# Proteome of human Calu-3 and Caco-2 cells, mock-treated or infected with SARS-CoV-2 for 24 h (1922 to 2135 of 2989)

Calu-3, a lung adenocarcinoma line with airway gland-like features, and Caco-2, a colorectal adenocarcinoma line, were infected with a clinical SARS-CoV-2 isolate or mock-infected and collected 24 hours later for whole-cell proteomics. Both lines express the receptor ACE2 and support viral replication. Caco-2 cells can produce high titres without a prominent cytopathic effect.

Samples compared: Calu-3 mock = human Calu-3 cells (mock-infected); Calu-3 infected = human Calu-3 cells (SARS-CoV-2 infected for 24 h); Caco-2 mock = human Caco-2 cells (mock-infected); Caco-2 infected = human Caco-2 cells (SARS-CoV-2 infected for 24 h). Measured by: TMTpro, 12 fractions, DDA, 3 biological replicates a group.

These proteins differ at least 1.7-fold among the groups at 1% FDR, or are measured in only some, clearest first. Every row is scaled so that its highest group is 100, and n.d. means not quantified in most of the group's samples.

| gene | protein name | Calu-3 mock | Calu-3 infected | Caco-2 mock | Caco-2 infected |
| --- | --- | --- | --- | --- | --- |
| FECH | Ferrochelatase, mitochondrial | 100 | 82 | 48 | 48 |
| HLA-E | HLA class I histocompatibility antigen, alpha chain E | 92 | 42 | 61 | 100 |
| ELMO2 | Engulfment and cell motility protein 2 | 54 | 59 | 100 | 97 |
| TRIOBP | TRIO and F-actin-binding protein | 90 | 100 | 54 | 54 |
| DPM1 | Dolichol-phosphate mannosyltransferase subunit 1 | 100 | 74 | 49 | 58 |
| H2AX | Histone H2AX | 56 | 33 | 91 | 100 |
| CPT2 | Carnitine O-palmitoyltransferase 2, mitochondrial | 100 | 89 | 49 | 53 |
| RAN | GTP-binding nuclear protein Ran | 52 | 88 | 100 | 96 |
| NEDD4L | E3 ubiquitin-protein ligase NEDD4-like | 66 | 100 | 51 | 58 |
| MBLAC2 | Acyl-coenzyme A thioesterase MBLAC2 | 91 | 100 | 57 | 51 |
| ESD | S-formylglutathione hydrolase | 52 | 98 | 100 | 94 |
| HSPA8 | Heat shock cognate 71 kDa protein | 51 | 70 | 94 | 100 |
| AP3M1 | AP-3 complex subunit mu-1 | 52 | 77 | 100 | 95 |
| NRDC | Nardilysin | 51 | 87 | 100 | 96 |
| GBF1 | Golgi-specific brefeldin A-resistance guanine nucleotide exchange factor 1 | 54 | 59 | 100 | 96 |
| GAB1 | GRB2-associated-binding protein 1 | 52 | 56 | 100 | 96 |
| DCXR | L-xylulose reductase | 57 | 53 | 100 | 87 |
| FLRT3 | Leucine-rich repeat transmembrane protein FLRT3 | 47 | 48 | 100 | 94 |
| CASTOR2 | Cytosolic arginine sensor for mTORC1 subunit 2 | 51 | 66 | 100 | 90 |
| PRC1 | Protein regulator of cytokinesis 1 | 100 | 72 | 56 | 53 |
| VAV2 | Guanine nucleotide exchange factor VAV2 | 48 | 69 | 100 | 91 |
| FAM20B | Glycosaminoglycan xylosylkinase | 100 | 88 | 57 | 54 |
| TPD52 | Tumor protein D52 | 51 | 100 | 99 | 98 |
| YIF1B | Protein YIF1B | 100 | 85 | 56 | 53 |
| DAB2 | Disabled homolog 2 | 60 | 52 | 100 | 97 |
| LMF2 | Lipase maturation factor 2 | 100 | 89 | 51 | 57 |
| OSBP | Oxysterol-binding protein 1 | 53 | 81 | 99 | 100 |
| VASP | Vasodilator-stimulated phosphoprotein | 57 | 100 | 48 | 48 |
| PRKCD | Protein kinase C delta type | 51 | 75 | 100 | 100 |
| PTMA | Prothymosin alpha | 40 | 100 | 77 | 76 |
| ACOT13 | Acyl-coenzyme A thioesterase 13 | 100 | 82 | 52 | 53 |
| ZBED1 | E3 SUMO-protein ligase ZBED1 | 54 | 54 | 93 | 100 |
| AP3B1 | AP-3 complex subunit beta-1 | 53 | 72 | 97 | 100 |
| SH2D4A | SH2 domain-containing protein 4A | 53 | 72 | 100 | 97 |
| EPS8 | Epidermal growth factor receptor kinase substrate 8 | 88 | 100 | 54 | 54 |
| HSPD1 | 60 kDa heat shock protein, mitochondrial | 100 | 80 | 53 | 51 |
| PPM1H | Protein phosphatase 1H | 54 | 62 | 98 | 100 |
| ARFGEF2 | Brefeldin A-inhibited guanine nucleotide-exchange protein 2 | 53 | 78 | 100 | 97 |
| ENSA | Alpha-endosulfine | 38 | 55 | 77 | 100 |
| RAI14 | Ankycorbin | 100 | 94 | 55 | 54 |
| TMED8 | Protein TMED8 | 51 | 64 | 100 | 99 |
| TTC38 | Tetratricopeptide repeat protein 38 | 53 | 94 | 99 | 100 |
| GSTO1 | Glutathione S-transferase omega-1 | 51 | 96 | 100 | 97 |
| KPNA1 | Importin subunit alpha-5 | 54 | 65 | 99 | 100 |
| UTRN | Utrophin | 54 | 58 | 96 | 100 |
| PDLIM2 | PDZ and LIM domain protein 2 | 48 | 64 | 94 | 100 |
| HSPA5 | Endoplasmic reticulum chaperone BiP | 100 | 77 | 53 | 53 |
| TRIR | Telomerase RNA component interacting RNase | 50 | 67 | 100 | 96 |
| FYCO1 | FYVE and coiled-coil domain-containing protein 1 | 85 | 100 | 57 | 53 |
| C2orf49 | Ashwin | 51 | 63 | 91 | 100 |
| CUL4A | Cullin-4A | 54 | 60 | 100 | 99 |
| ITPRIPL2 | Inositol 1,4,5-trisphosphate receptor-interacting protein-like 2 | 100 | 82 | 48 | 47 |
| CARMIL1 | F-actin-uncapping protein LRRC16A | 57 | 100 | 52 | 53 |
| SLC25A12 | Electrogenic aspartate/glutamate antiporter SLC25A12, mitochondrial | 100 | 92 | 55 | 53 |
| UBE2M | NEDD8-conjugating enzyme Ubc12 | 53 | 96 | 99 | 100 |
| DNM3 | Dynamin-3 | 47 | 91 | 100 | 91 |
| FGD3 | FYVE, RhoGEF and PH domain-containing protein 3 | 54 | 51 | 100 | 100 |
| CSK | Tyrosine-protein kinase CSK | 53 | 100 | 91 | 88 |
| ZNF185 | Zinc finger protein 185 | 96 | 100 | 58 | 53 |
| NME1 | Nucleoside diphosphate kinase A | 47 | 100 | 79 | 74 |
| SHMT1 | Serine hydroxymethyltransferase, cytosolic | 36 | 60 | 100 | 98 |
| ATXN7L3B | Ataxin-7-like protein 3B | 41 | 62 | 100 | 75 |
| ZER1 | Protein zer-1 homolog | 54 | 45 | 100 | 70 |
| NMRAL1 | NmrA-like family domain-containing protein 1 | 50 | 100 | 85 | 85 |
| MAGED2 | Melanoma-associated antigen D2 | 54 | 57 | 100 | 85 |
| JAGN1 | Protein jagunal homolog 1 | 100 | 80 | 51 | 51 |
| REST | RE1-silencing transcription factor | 100 | 42 | 82 | 70 |
| TMLHE | Trimethyllysine dioxygenase, mitochondrial | 100 | 80 | 51 | 53 |
| PACSIN2 | Protein kinase C and casein kinase substrate in neurons protein 2 | 49 | 100 | 76 | 71 |
| CAV2 | Caveolin-2 | 100 | 52 | 35 | 48 |
| MTX2 | Metaxin-2 | 100 | 82 | 54 | 50 |
| AKR1A1 | Aldo-keto reductase family 1 member A1 | 53 | 84 | 100 | 94 |
| MYPOP | Myb-related transcription factor, partner of profilin | 100 | 51 | 23 | 22 |
| CHCHD3 | MICOS complex subunit MIC19 | 100 | 75 | 53 | 55 |
| ACOT9 | Acyl-coenzyme A thioesterase 9, mitochondrial | 100 | 89 | 54 | 55 |
| CEP170B | Centrosomal protein of 170 kDa protein B | 81 | 100 | 51 | 50 |
| CLPTM1L | Lipid scramblase CLPTM1L | 100 | 82 | 54 | 55 |
| POGLUT3 | Protein O-glucosyltransferase 3 | 53 | 52 | 91 | 100 |
| LMAN2 | Vesicular integral-membrane protein VIP36 | 100 | 76 | 54 | 54 |
| UBE2N | Ubiquitin-conjugating enzyme E2 N | 51 | 100 | 98 | 94 |
| LMAN2L | VIP36-like protein | 100 | 79 | 56 | 53 |
| VTA1 | Vacuolar protein sorting-associated protein VTA1 homolog | 54 | 62 | 100 | 94 |
| COPS2 | COP9 signalosome complex subunit 2 | 53 | 73 | 100 | 96 |
| PITX2 | Pituitary homeobox 2 | 41 | 41 | 100 | 88 |
| DDAH1 | N(G),N(G)-dimethylarginine dimethylaminohydrolase 1 | 51 | 95 | 100 | 95 |
| PLOD1 | Procollagen-lysine,2-oxoglutarate 5-dioxygenase 1 | 100 | 57 | 54 | 55 |
| ITFG1 | T-cell immunomodulatory protein | 100 | 88 | 52 | 56 |
| COCH | Cochlin | 69 | 50 | 98 | 100 |
| FREM2 | FRAS1-related extracellular matrix protein 2 | 60 | 53 | 100 | 79 |
| MORF4L2 | Mortality factor 4-like protein 2 | 100 | 52 | 79 | 73 |
| NDOR1 | NADPH-dependent diflavin oxidoreductase 1 | 50 | 74 | 100 | 97 |
| LSR | Lipolysis-stimulated lipoprotein receptor | 100 | 74 | 53 | 58 |
| LYRM1 | LYR motif-containing protein 1 | 100 | 81 | 55 | 48 |
| DDX56 | Probable ATP-dependent RNA helicase DDX56 | 100 | 54 | 59 | 55 |
| CLSTN1 | Calsyntenin-1 | 100 | 47 | 68 | 64 |
| SLC7A6 | Y+L amino acid transporter 2 | 49 | 44 | 81 | 100 |
| PLPBP | Pyridoxal phosphate homeostasis protein | 67 | 100 | 54 | 53 |
| ATP6V0D1 | V-type proton ATPase subunit d 1 | 100 | 71 | 50 | 51 |
| COQ7 | NADPH-dependent 3-demethoxyubiquinone 3-hydroxylase, mitochondrial | 100 | 85 | 53 | 53 |
| EPS8L3 | Epidermal growth factor receptor kinase substrate 8-like protein 3 | 74 | 100 | 48 | 53 |
| TMEM39B | Transmembrane protein 39B | 100 | 82 | 45 | 52 |
| ANO10 | Anoctamin-10 | 100 | 86 | 55 | 54 |
| GJA1 | Gap junction alpha-1 protein | 100 | 71 | 51 | 56 |
| ANP32E | Acidic leucine-rich nuclear phosphoprotein 32 family member E | 52 | 100 | 49 | 48 |
| MOV10 | Helicase MOV-10 | 55 | 59 | 100 | 97 |
| FNIP1 | Folliculin-interacting protein 1 | 66 | 42 | 100 | 78 |
| OS9 | Protein OS-9 | 100 | 54 | 59 | 57 |
| ARL2BP | ADP-ribosylation factor-like protein 2-binding protein | 53 | 66 | 100 | 95 |
| ATP11B | Phospholipid-transporting ATPase IF | 100 | 88 | 53 | 53 |
| STX3 | Syntaxin-3 | 60 | 55 | 100 | 100 |
| ECD | Protein ecdysoneless homolog | 57 | 50 | 100 | 93 |
| PEX14 | Peroxisomal membrane protein PEX14 | 100 | 84 | 57 | 54 |
| ANKRD50 | Ankyrin repeat domain-containing protein 50 | 69 | 100 | 51 | 54 |
| KCTD15 | BTB/POZ domain-containing protein KCTD15 | 52 | 47 | 89 | 100 |
| SLC5A3 | Sodium/myo-inositol cotransporter | 100 | 75 | 49 | 50 |
| GINS3 | DNA replication complex GINS protein PSF3 | 52 | 62 | 99 | 100 |
| NDUFAB1 | Acyl carrier protein, mitochondrial | 100 | 71 | 53 | 50 |
| MALSU1 | Mitochondrial assembly of ribosomal large subunit protein 1 | 100 | 57 | 50 | 47 |
| ETHE1 | Persulfide dioxygenase ETHE1, mitochondrial | 100 | 91 | 53 | 56 |
| EIF1 | Eukaryotic translation initiation factor 1 | 47 | 56 | 88 | 100 |
| ENOSF1 | Mitochondrial enolase superfamily member 1 | 44 | 74 | 100 | 100 |
| S100A13 | Protein S100-A13 | 50 | 73 | 99 | 100 |
| MRPL22 | Large ribosomal subunit protein uL22m | 100 | 83 | 55 | 55 |
| SRI | Sorcin | 53 | 100 | 73 | 71 |
| TAX1BP3 | Tax1-binding protein 3 | 49 | 79 | 100 | 81 |
| MRPL40 | Large ribosomal subunit protein mL40 | 100 | 75 | 52 | 53 |
| PGLS | 6-phosphogluconolactonase | 53 | 93 | 100 | 95 |
| PRMT5 | Protein arginine N-methyltransferase 5 | 53 | 82 | 100 | 95 |
| NEU1 | Sialidase-1 | 100 | 52 | 88 | 90 |
| GGA2 | ADP-ribosylation factor-binding protein GGA2 | 51 | 64 | 97 | 100 |
| ZWINT | Outer kinetochore KNL1 complex subunit ZWINT | 58 | 49 | 100 | 95 |
| KIF5B | Kinesin-1 heavy chain | 54 | 83 | 98 | 100 |
| SKP1 | S-phase kinase-associated protein 1 | 50 | 54 | 99 | 100 |
| SPTB | Spectrin beta chain, erythrocytic | 44 | 43 | 100 | 87 |
| WDR46 | WD repeat-containing protein 46 | 100 | 74 | 54 | 56 |
| AS3MT | Arsenite methyltransferase | 47 | 51 | 100 | 93 |
| MYO1E | Unconventional myosin-Ie | 83 | 100 | 54 | 54 |
| PATJ | InaD-like protein | 100 | 91 | 55 | 51 |
| SMS | Spermine synthase | 54 | 100 | 99 | 96 |
| ALG12 | Dol-P-Man:Man(7)GlcNAc(2)-PP-Dol alpha-1,6-mannosyltransferase | 100 | 83 | 50 | 53 |
| NADSYN1 | Glutamine-dependent NAD(+) synthetase | 50 | 70 | 97 | 100 |
| RPL7L1 | Ribosomal protein uL30-like | 100 | 60 | 53 | 56 |
| SLC37A4 | Glucose-6-phosphate exchanger SLC37A4 | 50 | 49 | 83 | 100 |
| MSL3B | MSL complex subunit 3B | 100 | 69 | 41 | 32 |
| FAM120A | Constitutive coactivator of PPAR-gamma-like protein 1 | 89 | 100 | 55 | 53 |
| GABARAPL1 | Gamma-aminobutyric acid receptor-associated protein-like 1 | 46 | 47 | 87 | 100 |
| SNIP1 | Smad nuclear-interacting protein 1 | 100 | 81 | 52 | 55 |
| CAPN2 | Calpain-2 catalytic subunit | 53 | 100 | 71 | 69 |
| DPP7 | Dipeptidyl peptidase 2 | 100 | 84 | 52 | 54 |
| METTL16 | RNA N(6)-adenosine-methyltransferase METTL16 | 52 | 60 | 100 | 92 |
| RPS6KA3 | Ribosomal protein S6 kinase alpha-3 | 54 | 71 | 100 | 99 |
| PDGFRA | Platelet-derived growth factor receptor alpha | 51 | 49 | 87 | 100 |
| IST1 | IST1 homolog | 54 | 65 | 100 | 94 |
| SCRIB | Protein scribble homolog | 100 | 96 | 55 | 57 |
| CRLF3 | Cytokine receptor-like factor 3 | 54 | 82 | 97 | 100 |
| EFCAB14 | EF-hand calcium-binding domain-containing protein 14 | 100 | 51 | 56 | 51 |
| VBP1 | Prefoldin subunit 3 | 54 | 95 | 99 | 100 |
| SETD3 | Actin-histidine N-methyltransferase | 51 | 71 | 99 | 100 |
| UBE2E3 | Ubiquitin-conjugating enzyme E2 E3 | 55 | 100 | 37 | 36 |
| BUD31 | Protein BUD31 homolog | 78 | 49 | 100 | 93 |
| HIF1AN | Hypoxia-inducible factor 1-alpha inhibitor | 54 | 79 | 100 | 99 |
| ARHGAP10 | Rho GTPase-activating protein 10 | 49 | 54 | 91 | 100 |
| LAMB2 | Laminin subunit beta-2 | 100 | 53 | 58 | 55 |
| TRAPPC1 | Trafficking protein particle complex subunit 1 | 50 | 64 | 100 | 97 |
| ORAI1 | Calcium release-activated calcium channel protein 1 | 100 | 79 | 48 | 47 |
| ARHGDIB | Rho GDP-dissociation inhibitor 2 | 53 | 91 | 100 | 91 |
| MYBBP1A | Myb-binding protein 1A | 100 | 84 | 54 | 57 |
| PARN | Poly(A)-specific ribonuclease PARN | 100 | 91 | 57 | 55 |
| GYG2 | Glycogenin-2 | 55 | 49 | 90 | 100 |
| GPC3 | Glypican-3 | 55 | 55 | 100 | 84 |
| TNPO2 | Transportin-2 | 54 | 73 | 99 | 100 |
| HNF4A | Hepatocyte nuclear factor 4-alpha | 66 | 55 | 100 | 97 |
| AK6 | Adenylate kinase isoenzyme 6 | 51 | 51 | 92 | 100 |
| RPRD1B | Regulation of nuclear pre-mRNA domain-containing protein 1B | 55 | 62 | 100 | 97 |
| SYNJ2BP | Synaptojanin-2-binding protein | 100 | 85 | 51 | 53 |
| SORT1 | Sortilin | 73 | 54 | 100 | 97 |
| SUB1 | Activated RNA polymerase II transcriptional coactivator p15 | 48 | 95 | 100 | 97 |
| NPEPPS | Puromycin-sensitive aminopeptidase | 53 | 100 | 87 | 84 |
| CHPF2 | Chondroitin sulfate glucuronyltransferase | 100 | 56 | 49 | 53 |
| SEC24D | Protein transport protein Sec24D | 54 | 60 | 99 | 100 |
| EMC3 | ER membrane protein complex subunit 3 | 100 | 77 | 53 | 56 |
| MICU2 | Calcium uptake protein 2, mitochondrial | 100 | 82 | 61 | 54 |
| UBAC1 | Ubiquitin-associated domain-containing protein 1 | 46 | 68 | 100 | 92 |
| SLC3A2 | Amino acid transporter heavy chain SLC3A2 | 66 | 55 | 96 | 100 |
| DCP1A | mRNA-decapping enzyme 1A | 53 | 82 | 94 | 100 |
| TBL1XR1 | F-box-like/WD repeat-containing protein TBL1XR1 | 100 | 89 | 55 | 58 |
| HEATR5B | HEAT repeat-containing protein 5B | 53 | 80 | 100 | 93 |
| BROX | BRO1 domain-containing protein BROX | 55 | 99 | 100 | 98 |
| ADD3 | Gamma-adducin | 58 | 56 | 98 | 100 |
| IMPA1 | Inositol monophosphatase 1 | 54 | 83 | 100 | 97 |
| DNAJC11 | DnaJ homolog subfamily C member 11 | 100 | 78 | 55 | 56 |
| DLG1 | Disks large homolog 1 | 56 | 57 | 96 | 100 |
| SLC39A1 | Zinc transporter ZIP1 | 100 | 47 | 83 | 81 |
| LIN28B | Protein lin-28 homolog B | 54 | 48 | 100 | 88 |
| CERS6 | Ceramide synthase 6 | 100 | 75 | 47 | 56 |
| DGLUCY | D-glutamate cyclase, mitochondrial | 100 | 87 | 51 | 56 |
| SSBP3 | Single-stranded DNA-binding protein 3 | 56 | 47 | 100 | 93 |
| RNF185 | E3 ubiquitin-protein ligase RNF185 | 100 | 80 | 53 | 56 |
| GGT1 | Glutathione hydrolase 1 proenzyme | 100 | 76 | 39 | 46 |
| FAM98B | Protein FAM98B | 55 | 69 | 99 | 100 |
| MRPL2 | Large ribosomal subunit protein uL2m | 100 | 80 | 53 | 56 |
| DARS1 | Aspartate--tRNA ligase, cytoplasmic | 53 | 78 | 99 | 100 |
| ANXA7 | Annexin A7 | 53 | 89 | 100 | 94 |
| RNF170 | E3 ubiquitin-protein ligase RNF170 | 100 | 77 | 50 | 50 |
| GHITM | Growth hormone-inducible transmembrane protein | 98 | 54 | 100 | 92 |
| MYO5B | Unconventional myosin-Vb | 97 | 100 | 56 | 56 |
| CDK6 | Cyclin-dependent kinase 6 | 52 | 69 | 100 | 94 |
| USP4 | Ubiquitin carboxyl-terminal hydrolase 4 | 52 | 90 | 100 | 95 |
| MAFF | Transcription factor MafF | 100 | 74 | 51 | 53 |
| ARHGAP23 | Rho GTPase-activating protein 23 | 100 | 93 | 53 | 53 |
| OCC1 | Overexpressed in colon carcinoma 1 protein | 100 | 69 | 53 | 55 |
| HNF1B | Hepatocyte nuclear factor 1-beta | 100 | 75 | 55 | 52 |
| TXNDC5 | Thioredoxin domain-containing protein 5 | 100 | 83 | 56 | 55 |
| ZNF592 | Zinc finger protein 592 | 100 | 78 | 55 | 57 |